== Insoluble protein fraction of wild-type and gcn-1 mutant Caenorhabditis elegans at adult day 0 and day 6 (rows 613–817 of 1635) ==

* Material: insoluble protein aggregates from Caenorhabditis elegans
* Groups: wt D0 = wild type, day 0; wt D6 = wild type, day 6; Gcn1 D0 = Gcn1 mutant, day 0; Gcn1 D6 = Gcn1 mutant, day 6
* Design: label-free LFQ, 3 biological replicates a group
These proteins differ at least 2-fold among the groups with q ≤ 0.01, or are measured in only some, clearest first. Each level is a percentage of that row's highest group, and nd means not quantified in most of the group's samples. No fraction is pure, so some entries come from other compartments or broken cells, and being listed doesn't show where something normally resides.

gene_name,protein_name,wt D0,wt D6,Gcn1 D0,Gcn1 D6
CELE_F10A3.17,DUF38 domain-containing protein,34,100,42,99
mix-1,Mitotic chromosome and X-chromosome-associated protein mix-1,40,100,37,76
vha-17,V-type proton ATPase subunit e,nd,nd,100,28
hmp-2,Beta-catenin-like protein hmp-2,38,98,39,100
lam-3,Laminin subunit alpha lam-3,27,100,39,79
CELE_R04D3.3,Uncharacterized protein,53,100,35,98
pugs-6,BPTI/Kunitz inhibitor domain-containing protein,26,100,43,46
ctf-4,WDHD1/CFT4 second beta-propeller domain-containing protein,50,100,30,62
mtrr-1,Methionine synthase reductase,100,62,95,39
myo-1,Myosin-1,86,50,100,40
CELE_Y53G8AR.9,C3H1-type domain-containing protein,29,100,39,89
acs-4,long-chain-fatty-acid--CoA ligase,51,97,40,100
lin-35,Retinoblastoma-like protein homolog lin-35,36,100,33,77
rpl-32,60S ribosomal protein L32,70,50,100,37
lips-6,LIPaSe related,30,nd,100,nd
ftn-2,Ferritin,41,100,61,84
lig-1,DNA ligase 1,41,100,39,61
CELE_D2030.3,Fanconi anemia group I protein,71,31,100,31
cytb-5.2,Cytochrome b5 heme-binding domain-containing protein,100,18,55,39
hel-1,Spliceosome RNA helicase DDX39B homolog,50,100,42,85
acox-1.4/acox-1.3,Acyl-coenzyme A oxidase acox-1.4,79,nd,100,30
gtbp-1,Ras GTPase-activating protein-binding protein gtbp-1,87,49,100,41
C01B10.3,Endonuclease/exonuclease/phosphatase family protein,37,82,37,100
vps-4,vesicle-fusing ATPase,44,98,49,100
aspm-1,Calponin-homology (CH) domain-containing protein,38,100,39,26
mrpl-24,Large ribosomal subunit protein uL24m,71,38,100,22
cox-6A,"Cytochrome c oxidase subunit 6A, mitochondrial",100,34,82,69
lex-1,Tat-binding homolog 7,38,100,37,63
CELE_T07D3.9,HotDog ACOT-type domain-containing protein,72,41,100,48
T19H12.2,Acidic leucine-rich nuclear phosphoprotein 32-related protein 2,52,100,35,81
lin-40,DIOX_N domain-containing protein,40,100,44,86
hrg-11.2,C-type LECtin,35,100,63,58
mcm-5,DNA replication licensing factor mcm-5,43,100,40,54
rsa-2,Regulator of spindle assembly protein 2,26,100,nd,39
mcm-7,DNA helicase,45,100,41,51
fubl-3,K Homology domain-containing protein,33,96,39,100
CELE_F55F10.1,Midasin,65,34,100,28
swsn-1,SWI/SNF complex subunit SMARCC2,43,100,36,80
pnk-1,Pantothenate kinase,40,89,36,100
cest-2.1,Carboxylesterase type B domain-containing protein,nd,100,27,57
ima-2,Importin subunit alpha-2,100,45,76,41
cest-17,Carboxylic ester hydrolase,26,65,31,100
hpo-31,"CCA tRNA nucleotidyltransferase 1, mitochondrial",55,73,33,100
mcm-6,DNA replication licensing factor mcm-6,48,100,40,65
CELE_Y94H6A.5,RNA helicase,93,37,100,42
CELE_F13E9.11,Transmembrane protein,nd,58,24,100
myo-2,Myosin-2,88,47,100,39
ncx-1,Calx-beta domain-containing protein,80,35,100,48
CELE_Y54G11A.17,L51_S25_CI-B8 domain-containing protein,59,32,100,26
rps-24,Small ribosomal subunit protein eS24,90,39,100,53
klp-16,Kinesin-like protein,52,36,100,34
CELE_F45E12.5,Large ribosomal subunit protein uL14m,60,48,100,36
ttbk-8.2,non-specific serine/threonine protein kinase,57,24,100,49
asp-14,Peptidase A1 domain-containing protein,85,27,100,51
ifc-1,Intermediate filament protein ifc-1,43,80,100,95
his-2,Histone H3,33,100,34,100
clp-4,Calpain clp-4,38,96,41,100
tlk-1,Serine/threonine-protein kinase tousled-like 1,34,100,39,58
mlcd-1,"Malonyl-CoA decarboxylase, mitochondrial",34,53,26,100
scc-3,Cohesin subunit scc-3,34,100,42,63
ben-1,Tubulin beta chain,29,73,44,100
irg-7,Protein irg-7,39,100,54,89
spn-4,PIP-1,79,32,100,42
toe-1,HEAT repeat-containing protein 1 homolog,82,57,100,43
T09A5.5,Uncharacterized protein T09A5.5,72,43,100,36
shc-1,SHC-transforming protein homolog 1,31,100,35,70
cisd-3.1,Iron-binding zinc finger CDGSH type domain-containing protein,72,28,100,26
pafo-1,RNA polymerase II-associated factor 1 homolog,31,100,29,54
mrpl-34,Large ribosomal subunit protein mL43,82,39,100,37
got-2.1,Aspartate aminotransferase,100,39,72,42
CELE_F23H11.4,Rho-GAP domain-containing protein,35,98,43,100
phb-1,Mitochondrial prohibitin complex protein 1,100,45,91,45
ugt-62,UDP-glucuronosyltransferase,100,38,85,43
swan-1,WD_REPEATS_REGION domain-containing protein,41,100,39,88
CELE_F23F1.5,Snurportin-1,31,100,57,79
col-140,Nematode cuticle collagen N-terminal domain-containing protein,28,100,32,46
pgk-1,Probable phosphoglycerate kinase,100,43,75,49
aco-2,"Probable aconitate hydratase, mitochondrial",100,47,85,57
hmp-1,Alpha-catenin-like protein hmp-1,39,92,49,100
dpy-26,Condensin complex subunit dpy-26,34,100,44,58
set-16,Histone-lysine N-methyltransferase,25,100,30,58
orc-1,Origin recognition complex subunit 1,35,100,35,33
gld-2,Poly(A) RNA polymerase gld-2,100,18,56,nd
CELE_ZC247.1,63 kDa sperm flagellar membrane protein,84,42,100,37
pah-1,Phenylalanine-4-hydroxylase,100,39,62,64
ipla-3,phospholipase A2,28,70,27,100
F09E5.3,Putative deoxyribose-phosphate aldolase,100,44,82,53
mpc-2,Probable mitochondrial pyruvate carrier 2,59,42,100,38
nap-1,Nucleosome assembly protein 1-like 1,100,33,74,37
alh-8,"Probable methylmalonate-semialdehyde/malonate-semialdehyde dehydrogenase [acylating], mitochondrial",100,44,74,45
CELE_W09C5.1,Ribosome biogenesis protein NSA2 homolog,67,49,100,39
elo-1,Long chain fatty acid elongase 1,78,37,100,61
far-3,Fatty-acid and retinol-binding protein 1,nd,36,nd,100
ddl-3,TPR_REGION domain-containing protein,92,36,100,48
gldc-1,Glycine cleavage system P protein,100,40,84,50
lys-2,Lysozyme-like protein 2,17,60,nd,100
cpr-6,Cathepsin B-like cysteine proteinase 6,61,37,29,100
hrg-11.3,C-type LECtin,39,100,65,75
CELE_F49C12.15,Serine/arginine repetitive matrix protein 2-like,63,nd,100,31
cey-1,CSD domain-containing protein,34,100,59,68
CELE_K06A5.2,DUF389 domain membrane protein,92,nd,100,27
CELE_F54C9.9,Protein KRI1 homolog,44,nd,100,24
haf-6,Mitochondrial potassium channel ATP-binding subunit,100,22,86,nd
leo-1,RNA polymerase-associated protein LEO1,nd,100,31,32
pdha-1,"Probable pyruvate dehydrogenase E1 component subunit alpha, mitochondrial",100,45,79,50
rpl-17,Large ribosomal subunit protein uL22,75,41,100,48
tkt-1,transketolase,100,41,75,58
cct-6,T-complex protein 1 subunit zeta,100,60,76,46
slc-36.2,Amino acid transporter transmembrane domain-containing protein,84,37,100,40
suf-1,Suppressor of forked domain-containing protein,39,100,49,69
mppb-1,Mitochondrial-processing peptidase subunit beta,100,36,76,33
rpl-19,Large ribosomal subunit protein eL19,81,48,100,45
CELE_M04B2.4,FAD-dependent oxidoreductase domain-containing protein 1,100,37,96,48
ivd-1,"Isovaleryl-CoA dehydrogenase, mitochondrial",100,45,70,37
aagr-1,P-type domain-containing protein,28,97,68,100
rps-10,Plectin/eS10 N-terminal domain-containing protein,63,39,100,35
pfas-1,Probable phosphoribosylformylglycinamidine synthase,100,38,60,55
rps-6,Small ribosomal subunit protein eS6,94,45,100,47
CELE_T25B9.1,Aminotransferase class I/classII large domain-containing protein,74,38,70,100
git-1,Arf-GAP domain-containing protein,39,100,47,92
sqd-1,RRM domain-containing protein,75,35,100,52
ina-1,Integrin alpha ina-1,31,100,41,100
rps-3A,Small ribosomal subunit protein eS1,88,46,100,46
CELE_T06D8.9,Store-operated calcium entry-associated regulatory factor,nd,100,30,45
istr-1,IST1 homolog,39,100,46,84
CELE_F53F4.11,Ribosomal L1 domain-containing protein,61,40,100,37
tct-1,Translationally-controlled tumor protein homolog,100,40,63,49
mmcm-1,"Probable methylmalonyl-CoA mutase, mitochondrial",100,48,99,53
inx-14,Innexin-14,99,32,100,43
CELE_F40F4.7,N-terminal methionine N(alpha)-acetyltransferase NatE,35,98,38,100
sup-46,RRM domain-containing protein,37,100,50,71
ifp-1,Intermediate filament protein ifp-1,46,89,90,100
rab-14,Ras-related protein Rab-14,25,85,38,100
lron-2,Leucine-rich repeat-containing protein 15-like,30,61,35,100
rps-7,Small ribosomal subunit protein eS7,79,42,100,49
mrp-5,Multidrug resistance-associated protein 5,44,100,40,96
ant-1.3,ADP/ATP translocase,95,38,100,39
Q21435,Lipase maturation factor,30,100,46,71
CELE_T21H3.1,Fungal lipase-type domain-containing protein,38,91,42,100
hda-1,Histone deacetylase 1,37,100,38,79
map-2,Methionine aminopeptidase 2,100,44,81,59
mrpl-15,Large ribosomal subunit protein uL15m,73,48,100,39
F46B6.12,UPF0587 protein F46B6.12,79,71,17,100
rpl-24,Large ribosomal subunit protein eL24,72,45,100,61
wdr-5.1,WD repeat-containing protein wdr-5.1,41,100,28,79
hsp-60,"Chaperonin homolog Hsp-60, mitochondrial",100,42,93,36
wago-1,Argonaute protein wago-1,100,41,86,42
idha-1,"Probable isocitrate dehydrogenase [NAD] subunit alpha, mitochondrial",100,44,96,58
atg-18,Autophagy-related protein 18,56,87,35,100
moma-1,MICOS complex subunit MIC27,100,38,71,40
CELE_F10D11.6,BPI1 domain-containing protein,34,64,73,100
CELE_Y105C5B.5,DUF4440 domain-containing protein,100,35,59,36
spt-16,FACT complex subunit spt-16,44,100,50,71
mbug-1,CUB-like domain-containing protein,nd,33,nd,100
ska-1,SKA complex subunit 1,30,100,nd,nd
F40A3.3,Phosphatidylethanolamine-binding protein homolog F40A3.3,100,33,78,38
B0250.5,"Probable 3-hydroxyisobutyrate dehydrogenase, mitochondrial",100,47,94,45
etfb-1,Electron transfer flavoprotein subunit beta,100,53,97,46
rfc-4,Replication factor C subunit 4,42,100,36,60
CELE_K09E2.3,DUF1513 domain-containing protein,89,24,100,38
taco-1,Transcriptional regulatory protein,73,34,100,35
ctr-9,RNA polymerase-associated protein CTR9,40,100,43,54
C44B7.5,Uncharacterized protein C44B7.5,43,100,33,58
lntl-1,LIN-24 (Twenty-four) Like,33,100,66,87
atic-1,Bifunctional purine biosynthesis protein ATIC,100,38,66,51
rpl-10L,Large ribosomal subunit protein uL16,85,45,100,49
aqp-7,Aquaporin-9,100,36,86,35
T16G12.1,Putative aminopeptidase-2,63,49,100,36
H2KZL1,Galectin,30,48,38,100
atad-3,ATPase family AAA domain-containing protein 3,100,47,94,47
ctsa-2,Carboxypeptidase,95,46,100,35
bli-1,Cuticle collagen bli-1,41,35,100,31
atx-2,Ataxin-2 homolog,67,31,100,41
mrpl-51,Large ribosomal subunit protein mL51,44,41,100,32
acsd-1,2-amino-3-carboxymuconate-6-semialdehyde decarboxylase,39,46,40,100
ZK632.4,Probable mannose-6-phosphate isomerase,55,94,44,100
pes-2.1,F-box domain-containing protein,99,32,100,nd
nhx-2,Na(+)/H(+) exchanger protein 2,35,100,67,61
trap-2,Translocon-associated protein subunit beta,100,41,67,52
C05D11.5,Putative hydroxypyruvate isomerase,93,46,100,37
mlc-3,"Myosin, essential light chain",100,59,80,36
his-24,Histone 24,33,100,56,67
ech-5,"Enoyl-CoA hydratase, mitochondrial",100,38,91,49
CELE_ZK856.7,Secreted protein,35,88,36,100
mccc-1,"Methylcrotonoyl-CoA carboxylase subunit alpha, mitochondrial",100,47,93,47
tftc-1,GTF3C1 extended winged-helix domain-containing protein,35,100,53,71
srp-7,Serine or cysteine protease inhibitor,61,73,39,100
laf-1,ATP-dependent RNA helicase laf-1,74,47,100,58
unc-54,Myosin-4,100,42,89,46
let-92,Serine/threonine-protein phosphatase 2A catalytic subunit,70,77,43,100
CELE_E04F6.8,Cuticle protein,nd,100,28,91
rsp-8,RRM domain-containing protein,43,100,48,75
ttr-16,Transthyretin-like protein 16,30,100,36,69
nsun-4,5-cytosine rRNA methyltransferase nsun-4,57,33,100,nd
rpl-9,Large ribosomal subunit protein uL6,76,50,100,49
CELE_F14B8.5,Protein kinase domain-containing protein,29,79,42,100
CELE_Y39B6A.1,Histidine-rich glycoprotein-like,74,100,74,28
dhs-24,Retinol dehydrogenase 13,93,42,100,55
pmp-5,ABC transporter domain-containing protein,88,88,100,42
ife-1,Eukaryotic translation initiation factor 4E-1,100,45,95,41
T20B12.3,Uncharacterized protein T20B12.3,85,54,100,35
ppm-1.G,Protein phosphatase ppm-1.G,58,78,38,100
pro-2,Nucleolar complex protein 2 homolog,62,51,100,39
pigt-1,"Phosphatidylinositol glycan, class T",28,100,52,76
lron-7,LRRCT domain-containing protein,100,34,74,37